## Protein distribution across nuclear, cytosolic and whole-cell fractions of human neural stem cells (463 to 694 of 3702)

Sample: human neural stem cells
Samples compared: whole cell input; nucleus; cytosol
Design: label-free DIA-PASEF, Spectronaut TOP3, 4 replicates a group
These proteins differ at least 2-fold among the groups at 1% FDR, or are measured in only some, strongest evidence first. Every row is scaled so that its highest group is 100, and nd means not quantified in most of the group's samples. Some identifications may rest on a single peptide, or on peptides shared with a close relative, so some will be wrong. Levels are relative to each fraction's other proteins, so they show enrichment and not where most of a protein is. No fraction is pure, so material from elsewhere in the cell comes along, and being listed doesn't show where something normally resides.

TEAD1, Transcriptional enhancer factor TEF-1 [whole cell input = 31, nucleus = 100, cytosol = 16]
NCOA5, Nuclear receptor coactivator 5 [whole cell input = 23, nucleus = 100, cytosol = 15]
AARS1, Alanine--tRNA ligase, cytoplasmic [whole cell input = 82, nucleus = 14, cytosol = 100]
NONO, Non-POU domain-containing octamer-binding protein [whole cell input = 29, nucleus = 100, cytosol = 18]
BIRC5, Baculoviral IAP repeat-containing protein 5 [whole cell input = 18, nucleus = 100, cytosol = 14]
GATAD1, GATA zinc finger domain-containing protein 1 [whole cell input = 23, nucleus = 100, cytosol = 17]
GLI2, Zinc finger protein GLI2 [whole cell input = 31, nucleus = 100, cytosol = 14]
TAF11, Transcription initiation factor TFIID subunit 11 [whole cell input = 35, nucleus = 100, cytosol = 21]
LEF1, Lymphoid enhancer-binding factor 1 [whole cell input = 38, nucleus = 100, cytosol = 13]
NR2F6, Nuclear receptor subfamily 2 group F member 6 [whole cell input = 35, nucleus = 100, cytosol = 16]
GOLGA4, Golgin subfamily A member 4 [whole cell input = 76, nucleus = 20, cytosol = 100]
EED, Polycomb protein EED [whole cell input = 32, nucleus = 100, cytosol = 21]
MAFG, Transcription factor MafG [whole cell input = 27, nucleus = 100, cytosol = 16]
SNRPD3, Small nuclear ribonucleoprotein Sm D3 [whole cell input = 27, nucleus = 100, cytosol = 23]
SYNCRIP, Heterogeneous nuclear ribonucleoprotein Q [whole cell input = 24, nucleus = 100, cytosol = 27]
SNX2, Sorting nexin-2 [whole cell input = 86, nucleus = 19, cytosol = 100]
NRM, Nurim [whole cell input = 56, nucleus = 100, cytosol = 18]
CIP2A, Protein CIP2A [whole cell input = 85, nucleus = 20, cytosol = 100]
GYS1, Glycogen [starch] synthase, muscle [whole cell input = 66, nucleus = 20, cytosol = 100]
DACH1, Dachshund homolog 1 [whole cell input = 27, nucleus = 100, cytosol = 7]
PRPSAP1, Phosphoribosyl pyrophosphate synthase-associated protein 1 [whole cell input = 71, nucleus = 18, cytosol = 100]
H4C1, Histone H4 [whole cell input = 15, nucleus = 100, cytosol = 12]
MIEN1, Migration and invasion enhancer 1 [whole cell input = 81, nucleus = 14, cytosol = 100]
DAPK3, Death-associated protein kinase 3 [whole cell input = 32, nucleus = 100, cytosol = 18]
CSPG4, Chondroitin sulfate proteoglycan 4 [whole cell input = 64, nucleus = 17, cytosol = 100]
APTX, Aprataxin [whole cell input = 24, nucleus = 100, cytosol = 20]
USP3, Ubiquitin carboxyl-terminal hydrolase 3 [whole cell input = 40, nucleus = 100, cytosol = 16]
THYN1, Thymocyte nuclear protein 1 [whole cell input = 38, nucleus = 100, cytosol = 24]
HNRNPA1, Heterogeneous nuclear ribonucleoprotein A1 [whole cell input = 22, nucleus = 100, cytosol = 25]
ATF3, Cyclic AMP-dependent transcription factor ATF-3 [whole cell input = 25, nucleus = 100, cytosol = 10]
CDCA8, Borealin [whole cell input = 20, nucleus = 100, cytosol = 13]
ZEB2, Zinc finger E-box-binding homeobox 2 [whole cell input = 30, nucleus = 100, cytosol = 13]
HNRNPL, Heterogeneous nuclear ribonucleoprotein L [whole cell input = 17, nucleus = 100, cytosol = 20]
USF2, Upstream stimulatory factor 2 [whole cell input = 20, nucleus = 100, cytosol = 13]
HNRNPA2B1, Heterogeneous nuclear ribonucleoproteins A2/B1 [whole cell input = 22, nucleus = 100, cytosol = 25]
SCAF4, SR-related and CTD-associated factor 4 [whole cell input = 21, nucleus = 100, cytosol = 12]
QSER1, Glutamine and serine-rich protein 1 [whole cell input = 31, nucleus = 100, cytosol = 15]
ARFGEF1, Brefeldin A-inhibited guanine nucleotide-exchange protein 1 [whole cell input = 78, nucleus = 19, cytosol = 100]
INTS3, Integrator complex subunit 3 [whole cell input = 25, nucleus = 100, cytosol = 17]
TUFM, Elongation factor Tu, mitochondrial [whole cell input = 91, nucleus = 20, cytosol = 100]
SEC23IP, SEC23-interacting protein [whole cell input = 91, nucleus = 17, cytosol = 100]
PLXNC1, Plexin-C1 [whole cell input = 19, nucleus = 100, cytosol = 12]
PRXL2B, Prostamide/prostaglandin F synthase [whole cell input = 35, nucleus = 14, cytosol = 100]
PSMD2, 26S proteasome non-ATPase regulatory subunit 2 [whole cell input = 83, nucleus = 21, cytosol = 100]
HNRNPR, Heterogeneous nuclear ribonucleoprotein R [whole cell input = 18, nucleus = 100, cytosol = 22]
PSMC4, 26S proteasome regulatory subunit 6B [whole cell input = 75, nucleus = 19, cytosol = 100]
TBPL1, TATA box-binding protein-like 1 [whole cell input = 92, nucleus = 19, cytosol = 100]
WBP11, WW domain-binding protein 11 [whole cell input = 32, nucleus = 100, cytosol = 25]
HNRNPH3, Heterogeneous nuclear ribonucleoprotein H3 [whole cell input = 22, nucleus = 100, cytosol = 20]
KIF24, Kinesin-like protein KIF24 [whole cell input = 20, nucleus = 100, cytosol = 20]
CHD3, Chromodomain-helicase-DNA-binding protein 3 [whole cell input = 34, nucleus = 100, cytosol = 21]
NR2C1, Nuclear receptor subfamily 2 group C member 1 [whole cell input = 28, nucleus = 100, cytosol = 19]
ZNF346, Zinc finger protein 346 [whole cell input = 24, nucleus = 100, cytosol = 20]
PSMA1, Proteasome subunit alpha type-1 [whole cell input = 88, nucleus = 16, cytosol = 100]
SYF2, Pre-mRNA-splicing factor SYF2 [whole cell input = 22, nucleus = 100, cytosol = 20]
CDC40, Pre-mRNA-processing factor 17 [whole cell input = 23, nucleus = 100, cytosol = 26]
STAG2, Cohesin subunit SA-2 [whole cell input = 23, nucleus = 100, cytosol = 20]
NDC1, Nucleoporin NDC1 [whole cell input = 42, nucleus = 100, cytosol = 19]
TASOR2, Protein TASOR 2 [whole cell input = 16, nucleus = 100, cytosol = 8]
PRRC1, Protein PRRC1 [whole cell input = 88, nucleus = 16, cytosol = 100]
BLTP3A, Bridge-like lipid transfer protein family member 3A [whole cell input = 20, nucleus = 100, cytosol = 16]
ANKS1B, Ankyrin repeat and sterile alpha motif domain-containing protein 1B [whole cell input = 62, nucleus = 14, cytosol = 100]
NOL9, Polynucleotide 5'-hydroxyl-kinase NOL9 [whole cell input = 39, nucleus = 100, cytosol = 22]
SYNE1, Nesprin-1 [whole cell input = 24, nucleus = 100, cytosol = 23]
AAAS, Aladin [whole cell input = 43, nucleus = 100, cytosol = 20]
KDM1A, Lysine-specific histone demethylase 1A [whole cell input = 34, nucleus = 100, cytosol = 22]
QDPR, Dihydropteridine reductase [whole cell input = 62, nucleus = 15, cytosol = 100]
ELAVL3, ELAV-like protein 3 [whole cell input = 31, nucleus = 100, cytosol = 19]
PPP4R2, Serine/threonine-protein phosphatase 4 regulatory subunit 2 [whole cell input = 83, nucleus = 17, cytosol = 100]
ZC3H13, Zinc finger CCCH domain-containing protein 13 [whole cell input = 24, nucleus = 100, cytosol = 18]
BDH2, Dehydrogenase/reductase SDR family member 6 [whole cell input = 87, nucleus = 18, cytosol = 100]
PRP4K, Serine/threonine-protein kinase PRP4 homolog [whole cell input = 24, nucleus = 100, cytosol = 23]
YLPM1, YLP motif-containing protein 1 [whole cell input = 42, nucleus = 100, cytosol = 16]
KAT5, Histone acetyltransferase KAT5 [whole cell input = 27, nucleus = 100, cytosol = 13]
PMM2, Phosphomannomutase 2 [whole cell input = 81, nucleus = 18, cytosol = 100]
TP53BP1, TP53-binding protein 1 [whole cell input = 20, nucleus = 100, cytosol = 18]
PPP1R9B, Neurabin-2 [whole cell input = 39, nucleus = 100, cytosol = 20]
PSME4, Proteasome activator complex subunit 4 [whole cell input = 73, nucleus = 20, cytosol = 100]
CAD, Multifunctional protein CAD [whole cell input = 81, nucleus = 18, cytosol = 100]
SGTB, Small glutamine-rich tetratricopeptide repeat-containing protein beta [whole cell input = 79, nucleus = 17, cytosol = 100]
ZNF592, Zinc finger protein 592 [whole cell input = 14, nucleus = 100, cytosol = 6]
RRP9, U3 small nucleolar RNA-interacting protein 2 [whole cell input = 14, nucleus = 100, cytosol = 16]
MAGOHB, Protein mago nashi homolog 2 [whole cell input = 20, nucleus = 100, cytosol = 19]
TEAD2, Transcriptional enhancer factor TEF-4 [whole cell input = 32, nucleus = 100, cytosol = 15]
KIF2C, Kinesin-like protein KIF2C [whole cell input = 34, nucleus = 100, cytosol = 20]
FGF13, Fibroblast growth factor 13 [whole cell input = 13, nucleus = 100, cytosol = 17]
PSMC1, 26S proteasome regulatory subunit 4 [whole cell input = 73, nucleus = 20, cytosol = 100]
CRNKL1, Crooked neck-like protein 1 [whole cell input = 30, nucleus = 100, cytosol = 26]
SPECC1L, Cytospin-A [whole cell input = 35, nucleus = 100, cytosol = 20]
LAP3, Cytosol aminopeptidase [whole cell input = 84, nucleus = 16, cytosol = 100]
KIF11, Kinesin-like protein KIF11 [whole cell input = 81, nucleus = 22, cytosol = 100]
ANAPC7, Anaphase-promoting complex subunit 7 [whole cell input = 31, nucleus = 100, cytosol = 20]
SPIN1, Spindlin-1 [whole cell input = 22, nucleus = 100, cytosol = 16]
RSL24D1, Probable ribosome biogenesis protein RLP24 [whole cell input = 25, nucleus = 100, cytosol = 21]
PTBP3, Polypyrimidine tract-binding protein 3 [whole cell input = 21, nucleus = 100, cytosol = 21]
VAX1, Ventral anterior homeobox 1 [whole cell input = 27, nucleus = 100, cytosol = 7]
FDPS, Farnesyl pyrophosphate synthase [whole cell input = 88, nucleus = 14, cytosol = 100]
SNW1, SNW domain-containing protein 1 [whole cell input = 27, nucleus = 100, cytosol = 23]
PHF8, Histone lysine demethylase PHF8 [whole cell input = 36, nucleus = 100, cytosol = 16]
RNF2, E3 ubiquitin-protein ligase RING2 [whole cell input = 22, nucleus = 100, cytosol = 15]
KDM4D, Lysine-specific demethylase 4D [whole cell input = 33, nucleus = 100, cytosol = 16]
LHFPL6, LHFPL tetraspan subfamily member 6 protein [whole cell input = 100, nucleus = 11, cytosol = 6]
DHFR, Dihydrofolate reductase [whole cell input = 82, nucleus = 18, cytosol = 100]
CGN, Cingulin [whole cell input = 12, nucleus = 100, cytosol = 14]
AKAP17A, A-kinase anchor protein 17A [whole cell input = 38, nucleus = 100, cytosol = 18]
NHSL3, NHS-like protein 3 [whole cell input = 21, nucleus = 100, cytosol = 18]
FYTTD1, UAP56-interacting factor [whole cell input = 28, nucleus = 100, cytosol = 15]
PYGB, Glycogen phosphorylase, brain form [whole cell input = 69, nucleus = 22, cytosol = 100]
KDM2B, Lysine-specific demethylase 2B [whole cell input = 24, nucleus = 100, cytosol = 19]
RCC2, Protein RCC2 [whole cell input = 31, nucleus = 100, cytosol = 24]
C3, Complement C3 [whole cell input = 23, nucleus = 6, cytosol = 100]
RUFY1, RUN and FYVE domain-containing protein 1 [whole cell input = 80, nucleus = 19, cytosol = 100]
PANK4, 4'-phosphopantetheine phosphatase [whole cell input = 90, nucleus = 20, cytosol = 100]
RSRC1, Serine/Arginine-related protein 53 [whole cell input = 37, nucleus = 100, cytosol = 25]
NR2F1, COUP transcription factor 1 [whole cell input = 41, nucleus = 100, cytosol = 14]
LCOR, Ligand-dependent corepressor [whole cell input = 15, nucleus = 100, cytosol = 11]
ZNF691, Zinc finger protein 691 [whole cell input = 31, nucleus = 100, cytosol = 14]
ZBTB25, Zinc finger and BTB domain-containing protein 25 [whole cell input = 67, nucleus = 14, cytosol = 100]
EIF3I, Eukaryotic translation initiation factor 3 subunit I [whole cell input = 90, nucleus = 25, cytosol = 100]
RABGAP1, Rab GTPase-activating protein 1 [whole cell input = 65, nucleus = 19, cytosol = 100]
MTA3, Metastasis-associated protein MTA3 [whole cell input = 27, nucleus = 100, cytosol = 16]
CWC22, Pre-mRNA-splicing factor CWC22 homolog [whole cell input = 27, nucleus = 100, cytosol = 24]
LRRC17, Leucine-rich repeat-containing protein 17 [whole cell input = 21, nucleus = 100, cytosol = 7]
COG5, Conserved oligomeric Golgi complex subunit 5 [whole cell input = 81, nucleus = 20, cytosol = 100]
GCN1, Stalled ribosome sensor GCN1 [whole cell input = 78, nucleus = 20, cytosol = 100]
BUD31, Protein BUD31 homolog [whole cell input = 34, nucleus = 100, cytosol = 27]
ZZZ3, ZZ-type zinc finger-containing protein 3 [whole cell input = 25, nucleus = 100, cytosol = 19]
NUBP2, Cytosolic Fe-S cluster assembly factor NUBP2 [whole cell input = 76, nucleus = 17, cytosol = 100]
CCNL2, Cyclin-L2 [whole cell input = 29, nucleus = 100, cytosol = 23]
MSANTD4, Myb/SANT-like DNA-binding domain-containing protein 4 [whole cell input = 33, nucleus = 100, cytosol = 21]
MSTO1, Protein misato homolog 1 [whole cell input = 80, nucleus = 23, cytosol = 100]
PSMC5, 26S proteasome regulatory subunit 8 [whole cell input = 78, nucleus = 22, cytosol = 100]
HNRNPUL2, Heterogeneous nuclear ribonucleoprotein U-like protein 2 [whole cell input = 21, nucleus = 100, cytosol = 15]
ADRM1, Proteasomal ubiquitin receptor ADRM1 [whole cell input = 78, nucleus = 22, cytosol = 100]
UGP2, UTP--glucose-1-phosphate uridylyltransferase [whole cell input = 81, nucleus = 15, cytosol = 100]
PWWP3A, PWWP domain-containing DNA repair factor 3A [whole cell input = 40, nucleus = 100, cytosol = 15]
TRIM36, E3 ubiquitin-protein ligase TRIM36 [whole cell input = 70, nucleus = 17, cytosol = 100]
IRF2, Interferon regulatory factor 2 [whole cell input = 19, nucleus = 100, cytosol = nd]
NEK9, Serine/threonine-protein kinase Nek9 [whole cell input = 88, nucleus = 17, cytosol = 100]
WDR36, WD repeat-containing protein 36 [whole cell input = 18, nucleus = 100, cytosol = 17]
GCLC, Glutamate--cysteine ligase catalytic subunit [whole cell input = 81, nucleus = 14, cytosol = 100]
SUCLG1, Succinate--CoA ligase [ADP/GDP-forming] subunit alpha, mitochondrial [whole cell input = 85, nucleus = 18, cytosol = 100]
GNPDA1, Glucosamine-6-phosphate deaminase 1 [whole cell input = 82, nucleus = 16, cytosol = 100]
VPS26C, Vacuolar protein sorting-associated protein 26C [whole cell input = 83, nucleus = 22, cytosol = 100]
GLS, Glutaminase kidney isoform, mitochondrial [whole cell input = 76, nucleus = 16, cytosol = 100]
SGO2, Shugoshin 2 [whole cell input = 28, nucleus = 100, cytosol = 16]
WIZ, Protein Wiz [whole cell input = 43, nucleus = 100, cytosol = 23]
DAZAP1, DAZ-associated protein 1 [whole cell input = 32, nucleus = 100, cytosol = 22]
KCTD18, BTB/POZ domain-containing protein KCTD18 [whole cell input = 33, nucleus = 100, cytosol = 15]
GSTM3, Glutathione S-transferase Mu 3 [whole cell input = 68, nucleus = 19, cytosol = 100]
GPI, Glucose-6-phosphate isomerase [whole cell input = 94, nucleus = 16, cytosol = 100]
SAR1A, Small COPII coat GTPase SAR1A [whole cell input = 91, nucleus = 23, cytosol = 100]
ADSL, Adenylosuccinate lyase [whole cell input = 82, nucleus = 15, cytosol = 100]
SUV39H2, Histone-lysine N-methyltransferase SUV39H2 [whole cell input = nd, nucleus = 100, cytosol = 11]
FUS, RNA-binding protein FUS [whole cell input = 38, nucleus = 100, cytosol = 23]
KDM6B, Lysine-specific demethylase 6B [whole cell input = 16, nucleus = 100, cytosol = 16]
RPS19BP1, Active regulator of SIRT1 [whole cell input = 46, nucleus = 100, cytosol = 21]
KLF3, Krueppel-like factor 3 [whole cell input = 42, nucleus = 100, cytosol = 11]
NOL7, U3 small nucleolar RNA-associated protein NOL7 [whole cell input = 24, nucleus = 100, cytosol = 21]
IMPA1, Inositol monophosphatase 1 [whole cell input = 81, nucleus = 17, cytosol = 100]
ILF3, Interleukin enhancer-binding factor 3 [whole cell input = 28, nucleus = 100, cytosol = 31]
TBCD, Tubulin-specific chaperone D [whole cell input = 77, nucleus = 19, cytosol = 100]
OAT, Ornithine aminotransferase, mitochondrial [whole cell input = 83, nucleus = 21, cytosol = 100]
DCTPP1, dCTP pyrophosphatase 1 [whole cell input = 83, nucleus = 16, cytosol = 100]
XPOT, Exportin-T [whole cell input = 85, nucleus = 18, cytosol = 100]
AK1, Adenylate kinase isoenzyme 1 [whole cell input = 76, nucleus = 18, cytosol = 100]
TIGD7, Tigger transposable element-derived protein 7 [whole cell input = 24, nucleus = 100, cytosol = 16]
ACSS2, Acetyl-coenzyme A synthetase, cytoplasmic [whole cell input = 80, nucleus = 19, cytosol = 100]
NUDCD1, NudC domain-containing protein 1 [whole cell input = 83, nucleus = 20, cytosol = 100]
COG3, Conserved oligomeric Golgi complex subunit 3 [whole cell input = 83, nucleus = 21, cytosol = 100]
IARS1, Isoleucine--tRNA ligase, cytoplasmic [whole cell input = 86, nucleus = 28, cytosol = 100]
KNTC1, Kinetochore-associated protein 1 [whole cell input = 75, nucleus = 22, cytosol = 100]
IPO11, Importin-11 [whole cell input = 79, nucleus = 18, cytosol = 100]
SIRT1, NAD-dependent protein deacetylase sirtuin-1 [whole cell input = 81, nucleus = 23, cytosol = 100]
ZBTB12, Zinc finger and BTB domain-containing protein 12 [whole cell input = 22, nucleus = 100, cytosol = 19]
FAHD2A, Oxaloacetate tautomerase FAHD2A, mitochondrial [whole cell input = 78, nucleus = 17, cytosol = 100]
MTOR, Serine/threonine-protein kinase mTOR [whole cell input = 84, nucleus = 20, cytosol = 100]
BRCA2, Breast cancer type 2 susceptibility protein [whole cell input = 29, nucleus = 100, cytosol = 20]
AQR, RNA helicase aquarius [whole cell input = 29, nucleus = 100, cytosol = 26]
PALB2, Partner and localizer of BRCA2 [whole cell input = 24, nucleus = 100, cytosol = 14]
PDXDC1, Pyridoxal-dependent decarboxylase domain-containing protein 1 [whole cell input = 74, nucleus = 22, cytosol = 100]
TADA2A, Transcriptional adapter 2-alpha [whole cell input = 23, nucleus = 100, cytosol = 19]
TTLL12, Tubulin--tyrosine ligase-like protein 12 [whole cell input = 83, nucleus = 19, cytosol = 100]
STAT1, Signal transducer and activator of transcription 1-alpha/beta [whole cell input = 76, nucleus = 22, cytosol = 100]
PFKL, ATP-dependent 6-phosphofructokinase, liver type [whole cell input = 86, nucleus = 23, cytosol = 100]
MBD4, Methyl-CpG-binding domain protein 4 [whole cell input = 30, nucleus = 100, cytosol = 25]
MAT2B, Methionine adenosyltransferase 2 subunit beta [whole cell input = 81, nucleus = 18, cytosol = 100]
UGDH, UDP-glucose 6-dehydrogenase [whole cell input = 86, nucleus = 17, cytosol = 100]
KANSL2, KAT8 regulatory NSL complex subunit 2 [whole cell input = 23, nucleus = 100, cytosol = 17]
MORC2, ATPase MORC2 [whole cell input = 34, nucleus = 100, cytosol = 27]
ARID2, AT-rich interactive domain-containing protein 2 [whole cell input = 29, nucleus = 100, cytosol = 16]
SGTA, Small glutamine-rich tetratricopeptide repeat-containing protein alpha [whole cell input = 90, nucleus = 17, cytosol = 100]
SUPT20H, Transcription factor SPT20 homolog [whole cell input = 35, nucleus = 100, cytosol = 23]
SMC3, Structural maintenance of chromosomes protein 3 [whole cell input = 32, nucleus = 100, cytosol = 25]
NASP, Nuclear autoantigenic sperm protein [whole cell input = 90, nucleus = 16, cytosol = 100]
ZNF131, Zinc finger protein 131 [whole cell input = 33, nucleus = 100, cytosol = 23]
ZNHIT1, Zinc finger HIT domain-containing protein 1 [whole cell input = 12, nucleus = 100, cytosol = 19]
MTHFD1, C-1-tetrahydrofolate synthase, cytoplasmic [whole cell input = 84, nucleus = 22, cytosol = 100]
GMPPA, Mannose-1-phosphate guanylyltransferase regulatory subunit alpha [whole cell input = 79, nucleus = 19, cytosol = 100]
CDK11B, Cyclin-dependent kinase 11B [whole cell input = 31, nucleus = 100, cytosol = 24]
SGF29, SAGA-associated factor 29 [whole cell input = 33, nucleus = 100, cytosol = 23]
HSP90AA4P, Putative heat shock protein HSP 90-alpha A4 [whole cell input = 93, nucleus = 19, cytosol = 100]
OTUB1, Ubiquitin thioesterase OTUB1 [whole cell input = 77, nucleus = 16, cytosol = 100]
HMGB2, High mobility group protein B2 [whole cell input = 37, nucleus = 100, cytosol = 23]
ARGLU1, Arginine and glutamate-rich protein 1 [whole cell input = 37, nucleus = 100, cytosol = 26]
ANKS6, Ankyrin repeat and SAM domain-containing protein 6 [whole cell input = 12, nucleus = 100, cytosol = 16]
KLHL7, Kelch-like protein 7 [whole cell input = 30, nucleus = 100, cytosol = 27]
WDR11, WD repeat-containing protein 11 [whole cell input = 100, nucleus = 17, cytosol = 90]
FKBP15, FK506-binding protein 15 [whole cell input = 72, nucleus = 19, cytosol = 100]
SFSWAP, Splicing factor, suppressor of white-apricot homolog [whole cell input = 39, nucleus = 100, cytosol = 22]
DTYMK, Thymidylate kinase [whole cell input = 87, nucleus = 19, cytosol = 100]
GPATCH1, G patch domain-containing protein 1 [whole cell input = 31, nucleus = 100, cytosol = 23]
TACC3, Transforming acidic coiled-coil-containing protein 3 [whole cell input = 75, nucleus = 23, cytosol = 100]
IMP3, U3 small nucleolar ribonucleoprotein protein IMP3 [whole cell input = 19, nucleus = 100, cytosol = 18]
CDC37, Hsp90 co-chaperone Cdc37 [whole cell input = 85, nucleus = 19, cytosol = 100]
PTMS, Parathymosin [whole cell input = 95, nucleus = 16, cytosol = 100]
GART, Trifunctional purine biosynthetic protein adenosine-3 [whole cell input = 85, nucleus = 19, cytosol = 100]
PSME1, Proteasome activator complex subunit 1 [whole cell input = 97, nucleus = 19, cytosol = 100]
HDDC2, 5'-deoxynucleotidase HDDC2 [whole cell input = 77, nucleus = 19, cytosol = 100]
GNL1, Guanine nucleotide-binding protein-like 1 [whole cell input = 87, nucleus = 20, cytosol = 100]
THUMPD1, THUMP domain-containing protein 1 [whole cell input = 85, nucleus = 20, cytosol = 100]
HSPG2, Basement membrane-specific heparan sulfate proteoglycan core protein [whole cell input = 20, nucleus = 100, cytosol = 19]
EFHD1, EF-hand domain-containing protein D1 [whole cell input = 19, nucleus = 100, cytosol = 14]
PAXIP1, PAX-interacting protein 1 [whole cell input = 26, nucleus = 100, cytosol = 16]
SUCLA2, Succinate--CoA ligase [ADP-forming] subunit beta, mitochondrial [whole cell input = 82, nucleus = 21, cytosol = 100]
TPD52L2, Tumor protein D54 [whole cell input = 91, nucleus = 21, cytosol = 100]
ESS2, Splicing factor ESS-2 homolog [whole cell input = 33, nucleus = 100, cytosol = 25]
PTBP1, Polypyrimidine tract-binding protein 1 [whole cell input = 26, nucleus = 100, cytosol = 26]
TBC1D5, TBC1 domain family member 5 [whole cell input = 83, nucleus = 19, cytosol = 100]
PBK, Lymphokine-activated killer T-cell-originated protein kinase [whole cell input = 76, nucleus = 19, cytosol = 100]
DYNLT3, Dynein light chain Tctex-type 3 [whole cell input = 15, nucleus = 6, cytosol = 100]
GBF1, Golgi-specific brefeldin A-resistance guanine nucleotide exchange factor 1 [whole cell input = 79, nucleus = 22, cytosol = 100]